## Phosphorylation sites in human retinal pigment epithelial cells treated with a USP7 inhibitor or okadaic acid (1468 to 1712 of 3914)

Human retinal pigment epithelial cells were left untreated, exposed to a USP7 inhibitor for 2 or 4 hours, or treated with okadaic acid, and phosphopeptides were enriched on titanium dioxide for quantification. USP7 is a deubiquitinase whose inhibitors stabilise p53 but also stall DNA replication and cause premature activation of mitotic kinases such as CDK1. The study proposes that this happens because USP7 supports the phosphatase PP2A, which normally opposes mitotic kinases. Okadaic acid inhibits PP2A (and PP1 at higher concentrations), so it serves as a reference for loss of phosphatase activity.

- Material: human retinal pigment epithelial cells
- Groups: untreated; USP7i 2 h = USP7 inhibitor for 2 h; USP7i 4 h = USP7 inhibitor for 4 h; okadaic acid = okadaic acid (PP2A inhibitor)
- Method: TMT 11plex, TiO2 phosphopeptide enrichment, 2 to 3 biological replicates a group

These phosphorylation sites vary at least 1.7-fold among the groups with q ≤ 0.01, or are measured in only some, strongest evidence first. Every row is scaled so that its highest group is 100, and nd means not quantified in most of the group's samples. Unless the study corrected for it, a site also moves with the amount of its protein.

Symbol,Residue,Accession,Protein name,untreated,USP7i 2 h,USP7i 4 h,okadaic acid
TANC1,S66,Q9C0D5,Protein TANC1,34,29,33,100
ARHGAP29,S1089,Q52LW3,Rho GTPase-activating protein 29,35,37,39,100
PDS5B,S1319,Q9NTI5,Sister chromatid cohesion protein PDS5 homolog B,49,51,32,100
TJP2,S415,Q9UDY2,Tight junction protein 2,100,77,65,39
MAP4,T942,P27816,Microtubule-associated protein 4,48,42,44,100
CEP170,T760,Q5SW79,Centrosomal protein of 170 kDa,34,45,51,100
LBR,S182,Q14739,Delta(14)-sterol reductase LBR,28,40,40,100
TNIK,S528,Q9UKE5,TRAF2 and NCK-interacting protein kinase,37,45,43,100
RASAL2,S663,Q9UJF2,Ras GTPase-activating protein nGAP,42,82,100,74
KRT8,S39,P05787,"Keratin, type II cytoskeletal 8",35,39,47,100
AHNAK,S5555,Q09666,Neuroblast differentiation-associated protein AHNAK,33,33,35,100
ARAF,T253,P10398,Serine/threonine-protein kinase A-Raf,53,35,43,100
SMTN,S792,P53814,Smoothelin,36,77,100,46
ZFP36L1,S92,Q07352,mRNA decay activator protein ZFP36L1,35,60,78,100
PTMA,T107,P06454,Prothymosin alpha,100,69,34,41
IER5,S106,Q5VY09,Immediate early response gene 5 protein,35,40,50,100
ZNF438,S377,Q7Z4V0,Zinc finger protein 438,37,30,39,100
BRCA1,S694,P38398,Breast cancer type 1 susceptibility protein,47,44,55,100
CALD1,S73,Q05682,Caldesmon,40,44,40,100
XPO1,S1055,O14980,Exportin-1,37,46,40,100
AKAP10,S7,O43572,"A-kinase anchor protein 10, mitochondrial",35,82,100,88
ANKRD13D,S601,Q6ZTN6,Ankyrin repeat domain-containing protein 13D,31,29,33,100
ZC3H11A,S108,O75152,Zinc finger CCCH domain-containing protein 11A,41,84,100,63
FHL2,S238,Q14192,Four and a half LIM domains protein 2,29,41,27,100
INF2,S574,Q27J81,Inverted formin-2,40,100,98,92
NHSL3,S72,Q9P206,NHS-like protein 3,35,50,47,100
SOS1,S1134,Q07889,Son of sevenless homolog 1,43,48,55,100
MATR3,S14,P43243,Matrin-3,33,44,41,100
C2CD5,S661,Q86YS7,C2 domain-containing protein 5,100,86,65,43
UBAP1,S217,Q9NZ09,Ubiquitin-associated protein 1,38,37,39,100
RRBP1,T191,Q9P2E9,Ribosome-binding protein 1,28,46,44,100
AHNAK,S511,Q09666,Neuroblast differentiation-associated protein AHNAK,97,51,47,100
KSR1,S406,Q8IVT5,Kinase suppressor of Ras 1,37,59,100,41
EEF2K,S500,O00418,Eukaryotic elongation factor 2 kinase,24,75,36,100
CLIP1,S1108,P30622,CAP-Gly domain-containing linker protein 1,33,36,37,100
RPS6KA4,S678,O75676,Ribosomal protein S6 kinase alpha-4,43,100,90,82
PPP1R13L,S134,Q8WUF5,RelA-associated inhibitor,39,39,39,100
TOP2A,S1377,P11388,DNA topoisomerase 2-alpha,39,71,100,50
DDX3X,S606,O00571,ATP-dependent RNA helicase DDX3X,31,47,76,100
GORASP2,T411,Q9H8Y8,Golgi reassembly-stacking protein 2,38,46,43,100
RIN1,S611,Q13671,Ras and Rab interactor 1,42,73,90,100
EPRS1,S739,P07814,Bifunctional glutamate/proline--tRNA ligase,33,48,45,100
CHERP,S904,Q8IWX8,Calcium homeostasis endoplasmic reticulum protein,34,32,52,100
NUMA1,S1830,Q14980,Nuclear mitotic apparatus protein 1,39,43,44,100
IVNS1ABP,S338,Q9Y6Y0,Influenza virus NS1A-binding protein,100,71,58,42
CEP170,T174,Q5SW79,Centrosomal protein of 170 kDa,36,52,53,100
BAG3,S198,O95817,BAG family molecular chaperone regulator 3,43,34,37,100
SNAP23,S20,O00161,Synaptosomal-associated protein 23,42,37,36,100
U2SURP,S767,O15042,U2 snRNP-associated SURP motif-containing protein,33,38,46,100
NOP58,S514,Q9Y2X3,Nucleolar protein 58,100,46,39,69
RBM14,S280,Q96PK6,RNA-binding protein 14,42,57,69,100
EIF4ENIF1,S138,Q9NRA8,Eukaryotic translation initiation factor 4E transporter,40,59,53,100
RBM3,S147,P98179,RNA-binding protein 3,41,39,38,100
NEK1,S810,Q96PY6,Serine/threonine-protein kinase Nek1,36,40,60,100
LTO1,S136,Q8WV07,Protein LTO1 homolog,25,30,41,100
G3BP2,S235,Q9UN86,Ras GTPase-activating protein-binding protein 2,41,32,37,100
LBR,S67,Q14739,Delta(14)-sterol reductase LBR,45,45,47,100
TAGLN,T191,Q01995,Transgelin,27,31,45,100
PRRC2C,S395,Q9Y520,Protein PRRC2C,44,63,92,100
NCOR2,S922,Q9Y618,Nuclear receptor corepressor 2,100,67,35,81
GIT1,S388,Q9Y2X7,ARF GTPase-activating protein GIT1,100,77,52,37
MAP1B,S995,P46821,Microtubule-associated protein 1B,100,83,69,42
XRCC6,S520,P12956,X-ray repair cross-complementing protein 6,31,71,100,79
RBM15B,S265,Q8NDT2,Putative RNA-binding protein 15B,63,44,42,100
CENPF,S834,P49454,Centromere protein F,32,87,84,100
PTPN1,S378,P18031,Tyrosine-protein phosphatase non-receptor type 1,50,35,37,100
PRCC,S267,Q92733,Proline-rich protein PRCC,100,60,38,39
SRGAP2,S691,O75044,SLIT-ROBO Rho GTPase-activating protein 2,33,47,100,32
WASHC2C,S539,Q9Y4E1,WASH complex subunit 2C,93,93,100,42
USP8,T577,P40818,Ubiquitin carboxyl-terminal hydrolase 8,100,39,44,85
KRT8,S291,P05787,"Keratin, type II cytoskeletal 8",34,35,37,100
RIN1,T336,Q13671,Ras and Rab interactor 1,100,52,40,66
PHLDB1,S419,Q86UU1,Pleckstrin homology-like domain family B member 1,37,70,100,54
PRKAA1,S508,Q13131,5'-AMP-activated protein kinase catalytic subunit alpha-1,62,44,39,100
RRM2,S20,P31350,Ribonucleoside-diphosphate reductase subunit M2,53,71,100,23
AHNAK2,S5175,Q8IVF2,Protein AHNAK2,42,84,81,100
PTMA,S9,P06454,Prothymosin alpha,39,59,54,100
NCL,T106,P19338,Nucleolin,78,100,93,33
TNKS1BP1,S1261,Q9C0C2,182 kDa tankyrase-1-binding protein,37,33,43,100
TOP2A,S1374,P11388,DNA topoisomerase 2-alpha,33,67,100,39
CCAR2,S675,Q8N163,Cell cycle and apoptosis regulator protein 2,100,81,57,36
SMARCC1,S328 and/or S330,Q92922,SWI/SNF complex subunit SMARCC1,100,77,74,45
MYO18A,S1998,Q92614,Unconventional myosin-XVIIIa,100,54,47,38
CEP170,S866,Q5SW79,Centrosomal protein of 170 kDa,40,36,36,100
MKI67,T2123,P46013,Proliferation marker protein Ki-67,41,67,100,31
CTTN,S117,Q14247,Src substrate cortactin,39,30,37,100
SACS,S1779,Q9NZJ4,Sacsin,43,100,99,94
BIRC6,S2953,Q9NR09,Dual E2 ubiquitin-conjugating enzyme/E3 ubiquitin-protein ligase BIRC6,41,45,39,100
UHRF1,S657 and/or S661,Q96T88,E3 ubiquitin-protein ligase UHRF1,29,50,100,30
AKAP12,S645,Q02952,A-kinase anchor protein 12,100,46,39,38
PALM2AKAP2,T630,Q9Y2D5,PALM2-AKAP2 fusion protein,40,46,53,100
CLASP1,T591,Q7Z460,CLIP-associating protein 1,37,44,41,100
U2SURP,T919,O15042,U2 snRNP-associated SURP motif-containing protein,100,42,40,93
SRSF4,S78,Q08170,Serine/arginine-rich splicing factor 4,31,71,56,100
SQSTM1,S224,Q13501,Sequestosome-1,36,57,69,100
PRP4K,S381,Q13523,Serine/threonine-protein kinase PRP4 homolog,100,82,77,43
MAP1B,S1396,P46821,Microtubule-associated protein 1B,71,100,83,41
CLNS1A,S210,P54105,Methylosome subunit pICln,26,31,46,100
C2CD5,S662,Q86YS7,C2 domain-containing protein 5,100,85,65,44
DOCK1,S1681,Q14185,Dedicator of cytokinesis protein 1,63,95,100,43
PTTG2/PTTG1,S165,Q9NZH5,Securin-2,46,82,100,44
PARD3,S1223,Q8TEW0,Partitioning defective 3 homolog,28,57,61,100
PLEC,S4389,Q15149,Plectin,100,81,60,40
FUS,S340,P35637,RNA-binding protein FUS,40,100,85,52
EIF4G2,S395,P78344,Eukaryotic translation initiation factor 4 gamma 2,56,34,42,100
RPL12,S126,P30050,Large ribosomal subunit protein uL11,48,67,100,30
SND1,S781,Q7KZF4,Staphylococcal nuclease domain-containing protein 1,37,54,100,31
IER5,S105,Q5VY09,Immediate early response gene 5 protein,40,40,54,100
TUBA1B/TUBA1A/TUBA3D/…,T109,P68363,Tubulin alpha-1B chain,23,56,100,25
SNX2,S277,O60749,Sorting nexin-2,46,41,46,100
LMO7,S991,Q8WWI1,LIM domain only protein 7,59,94,100,45
PCNT,S556,O95613,Pericentrin,37,37,33,100
RPRD2,S614,Q5VT52,Regulation of nuclear pre-mRNA domain-containing protein 2,38,59,49,100
VIM,S34,P08670,Vimentin,42,46,51,100
CEP192,S98,Q8TEP8,Centrosomal protein of 192 kDa,42,39,46,100
MACF1,S802,O94854,"Microtubule-actin cross-linking factor 1, isoforms 6/7",89,100,94,38
SLK,S330,Q9H2G2,STE20-like serine/threonine-protein kinase,38,39,36,100
MARK3,S601,P27448,MAP/microtubule affinity-regulating kinase 3,40,71,70,100
SPECC1L,S835,Q69YQ0,Cytospin-A,43,76,72,100
SRRM2,S2684,Q9UQ35,Serine/arginine repetitive matrix protein 2,64,41,44,100
EXOC2,S435,Q96KP1,Exocyst complex component 2,53,42,36,100
ARK2N,T149,Q96B23,Protein ARK2N,100,85,81,39
TBC1D9,S471,Q6ZT07,TBC1 domain family member 9,58,96,100,38
PRKAA1,T482,Q13131,5'-AMP-activated protein kinase catalytic subunit alpha-1,40,52,62,100
PCM1,S1435,Q15154,Pericentriolar material 1 protein,40,34,41,100
STRN,S229,O43815,Striatin,36,57,60,100
CDC42BPA,S1721,Q5VT25,Serine/threonine-protein kinase MRCK alpha,100,90,70,38
METTL3,S30,Q86U44,N(6)-adenosine-methyltransferase catalytic subunit METTL3,39,40,47,100
DEK,S210,P35659,Protein DEK,52,36,33,100
VPS13C,S463,Q709C8,Intermembrane lipid transfer protein VPS13C,39,82,100,44
RAB12,S21,Q6IQ22,Ras-related protein Rab-12,56,39,41,100
PLEC,S4382,Q15149,Plectin,100,86,71,33
MTMR12,S564,Q9C0I1,Myotubularin-related protein 12,39,74,84,100
EIF2A,T103,Q9BY44,Eukaryotic translation initiation factor 2A,24,26,29,100
EEF2,S279,P13639,Elongation factor 2,52,63,100,40
RAB11FIP1,S280,Q6WKZ4,Rab11 family-interacting protein 1,42,43,44,100
BAIAP2,S325,Q9UQB8,BAR/IMD domain-containing adapter protein 2,100,78,68,42
PDS5B,S1358,Q9NTI5,Sister chromatid cohesion protein PDS5 homolog B,100,62,55,44
HNRNPA0,S188,Q13151,Heterogeneous nuclear ribonucleoprotein A0,25,41,43,100
OSBPL11,S181,Q9BXB4,Oxysterol-binding protein-related protein 11,41,37,41,100
CEP170,T920,Q5SW79,Centrosomal protein of 170 kDa,37,40,46,100
WASHC2A/WASHC2C,S356,Q641Q2,WASH complex subunit 2A,89,46,46,100
SAMHD1,S33,Q9Y3Z3,Deoxynucleoside triphosphate triphosphohydrolase SAMHD1,100,77,68,38
SEC16A,T2054,O15027,Protein transport protein Sec16A,37,53,66,100
ATF7IP,S113,Q6VMQ6,Activating transcription factor 7-interacting protein 1,100,52,42,84
PPME1,S243,Q9Y570,Protein phosphatase methylesterase 1,44,78,70,100
FUS,S221,P35637,RNA-binding protein FUS,100,59,42,83
NUP205,S1939,Q92621,Nuclear pore complex protein Nup205,69,40,44,100
PHF14,S302,O94880,PHD finger protein 14,55,45,42,100
OTUD4,S893,Q01804,OTU domain-containing protein 4,62,41,45,100
POGZ,S28,Q7Z3K3,Pogo transposable element with ZNF domain,35,41,32,100
MAP1A,S2022,P78559,Microtubule-associated protein 1A,96,100,82,47
SSR3,S105,Q9UNL2,Translocon-associated protein subunit gamma,37,92,100,41
CENPF,S3054,P49454,Centromere protein F,47,82,100,59
H1-2,T146,P16403,Histone H1.2,100,62,63,39
CBX4,S182,O00257,E3 SUMO-protein ligase CBX4,40,85,86,100
RSL1D1,S427,O76021,Ribosomal L1 domain-containing protein 1,100,49,41,44
AP3D1,S658,O14617,AP-3 complex subunit delta-1,46,58,46,100
TOR1AIP1,S157,Q5JTV8,Torsin-1A-interacting protein 1,100,75,80,45
MTFR1L,S103,Q9H019,Mitochondrial fission regulator 1-like,92,46,46,100
PRP4K,S387,Q13523,Serine/threonine-protein kinase PRP4 homolog,100,99,92,46
FLNA,T2336,P21333,Filamin-A,32,64,100,41
ITSN2,S210,Q9NZM3,Intersectin-2,38,41,62,100
EIF3A,S978,Q14152,Eukaryotic translation initiation factor 3 subunit A,35,39,43,100
GTF2I,T558,P78347,General transcription factor II-I,38,57,71,100
NPM1,S4,P06748,Nucleophosmin,100,41,38,84
MAP7D1,S503,Q3KQU3,MAP7 domain-containing protein 1,39,49,100,47
GTF2F1,S385,P35269,General transcription factor IIF subunit 1,100,97,88,46
SLC2A1,S465,P11166,"Solute carrier family 2, facilitated glucose transporter member 1",36,55,68,100
FHIP2A,S617,Q5W0V3,FHF complex subunit HOOK interacting protein 2A,24,68,100,24
SUPT16H,S1026,Q9Y5B9,FACT complex subunit SPT16,33,91,100,50
KHSRP,S181,Q92945,Far upstream element-binding protein 2,62,75,100,44
DYNC1LI2,S383,O43237,Cytoplasmic dynein 1 light intermediate chain 2,40,39,41,100
AFF4,S212,Q9UHB7,AF4/FMR2 family member 4,82,98,100,38
CDK16,S138,Q00536,Cyclin-dependent kinase 16,31,40,42,100
MAP4,S941,P27816,Microtubule-associated protein 4,48,44,44,100
MAVS,S222,Q7Z434,Mitochondrial antiviral-signaling protein,44,74,100,80
MTSS2,S612,Q765P7,Protein MTSS 2,100,51,43,46
SYNM,S1038,O15061,Synemin,39,50,57,100
CLASP2,S952,O75122,CLIP-associating protein 2,51,39,43,100
GTF2I,S784,P78347,General transcription factor II-I,26,74,100,62
EML1,S113,O00423,Echinoderm microtubule-associated protein-like 1,45,81,82,100
ACIN1,S377,Q9UKV3,Apoptotic chromatin condensation inducer in the nucleus,45,58,37,100
ANKRD13D,S552 and/or T556,Q6ZTN6,Ankyrin repeat domain-containing protein 13D,81,100,87,41
POLR1A,T357,O95602,DNA-directed RNA polymerase I subunit RPA1,36,85,100,86
PRRC2B,S1185,Q5JSZ5,Protein PRRC2B,68,40,52,100
TOR1AIP1,S156,Q5JTV8,Torsin-1A-interacting protein 1,100,74,81,45
MEPCE,S390,Q7L2J0,7SK snRNA methylphosphate capping enzyme,53,45,43,100
CARMIL1,S1331,Q5VZK9,F-actin-uncapping protein LRRC16A,68,44,38,100
ANLN,T397 and/or T401,Q9NQW6,Anillin,38,52,100,32
PPP2R5D,S89,Q14738,Serine/threonine-protein phosphatase 2A 56 kDa regulatory subunit delta isoform,41,83,72,100
FAM83D,S462,Q9H4H8,Protein FAM83D,100,71,93,45
SEC23IP,S740,Q9Y6Y8,SEC23-interacting protein,43,37,40,100
PLEKHA5,S410,Q9HAU0,Pleckstrin homology domain-containing family A member 5,45,53,62,100
CASKIN2,S396,Q8WXE0,Caskin-2,41,62,100,61
TAGLN2,S163,P37802,Transgelin-2,33,33,37,100
CLASP2,S1053,O75122,CLIP-associating protein 2,29,31,34,100
PTPN14,S605,Q15678,Tyrosine-protein phosphatase non-receptor type 14,33,76,96,100
UFL1,S431,O94874,E3 UFM1-protein ligase 1,46,34,48,100
SAFB,S589,Q15424,Scaffold attachment factor B1,100,67,75,43
FKBP15,S1164,Q5T1M5,FK506-binding protein 15,98,100,79,43
ESF1,S657,Q9H501,ESF1 homolog,100,64,49,45
USP5,S787,P45974,Ubiquitin carboxyl-terminal hydrolase 5,36,39,37,100
PHLDB2,T404,Q86SQ0,Pleckstrin homology-like domain family B member 2,45,83,100,90
TUBA1B/TUBA1A/TUBA3D/…,S277,P68363,Tubulin alpha-1B chain,37,77,100,43
COG1,S959,Q8WTW3,Conserved oligomeric Golgi complex subunit 1,35,54,45,100
TP53BP1,S1002,Q12888,TP53-binding protein 1,36,36,38,100
HNRNPM,S528,P52272,Heterogeneous nuclear ribonucleoprotein M,39,37,39,100
NUP50,S221,Q9UKX7,Nuclear pore complex protein Nup50,45,81,72,100
EIF5,S410,P55010,Eukaryotic translation initiation factor 5,39,49,52,100
USP54,S582,Q70EL1,Ubiquitin carboxyl-terminal hydrolase 54,38,79,100,82
PRRC2C,S289,Q9Y520,Protein PRRC2C,37,39,64,100
PTDSS1,S454,P48651,Phosphatidylserine synthase 1,100,28,35,49
SETX,S2639,Q7Z333,Probable helicase senataxin,47,46,46,100
TBK1,S716,Q9UHD2,Serine/threonine-protein kinase TBK1,39,56,59,100
TRUB2,S299,O95900,"Pseudouridylate synthase TRUB2, mitochondrial",39,59,100,48
BAG3,S275,O95817,BAG family molecular chaperone regulator 3,47,74,80,100
USP10,S370,Q14694,Ubiquitin carboxyl-terminal hydrolase 10,30,72,90,100
IRF2BPL,S334,Q9H1B7,Probable E3 ubiquitin-protein ligase IRF2BPL,45,46,52,100
MYLK,S365,Q15746,"Myosin light chain kinase, smooth muscle",41,54,100,53
FRYL,S1945,O94915,Protein furry homolog-like,35,36,37,100
MRC2,S1456,Q9UBG0,C-type mannose receptor 2,69,100,71,42
STARD3NL,S39,O95772,STARD3 N-terminal-like protein,47,97,98,100
CFL1,S23,P23528,Cofilin-1,45,85,100,52
PIKFYVE,S312,Q9Y2I7,1-phosphatidylinositol 3-phosphate 5-kinase,39,44,60,100
MTMR14,S624,Q8NCE2,"Phosphatidylinositol-3,5-bisphosphate 3-phosphatase MTMR14",28,59,76,100
TANC1,S67,Q9C0D5,Protein TANC1,45,31,41,100
C3orf38,T110,Q5JPI3,Uncharacterized protein C3orf38,41,70,100,80
TPR,S1185,P12270,Nucleoprotein TPR,100,51,44,86
VAPA,S153,Q9P0L0,Vesicle-associated membrane protein-associated protein A,55,44,30,100
MOV10,S992,Q9HCE1,Helicase MOV-10,54,38,45,100
TRAFD1,S409,O14545,TRAF-type zinc finger domain-containing protein 1,28,43,43,100
GIGYF2,S30,Q6Y7W6,GRB10-interacting GYF protein 2,44,91,88,100
SPCS2,T28,Q15005,Signal peptidase complex subunit 2,46,22,34,100
DNMBP,S689,Q6XZF7,Dynamin-binding protein,35,44,41,100
WDR44,S162,Q5JSH3,WD repeat-containing protein 44,66,100,87,43
HNRNPA2B1,S236,P22626,Heterogeneous nuclear ribonucleoproteins A2/B1,34,52,77,100
MMACHC,S279,Q9Y4U1,Cyanocobalamin reductase / alkylcobalamin dealkylase,38,88,80,100
SLK,S655,Q9H2G2,STE20-like serine/threonine-protein kinase,42,36,38,100
WIPF1,S409,O43516,WAS/WASL-interacting protein family member 1,37,32,34,100
PDHA1,S232,P08559,"Pyruvate dehydrogenase E1 component subunit alpha, somatic form, mitochondrial",64,57,33,100
NELFE,T91,P18615,Negative elongation factor E,31,90,100,42
TOR4A,S7,Q9NXH8,Torsin-4A,49,45,44,100
AHNAK,S5735,Q09666,Neuroblast differentiation-associated protein AHNAK,40,45,68,100
MAP1B,S2024,P46821,Microtubule-associated protein 1B,38,37,38,100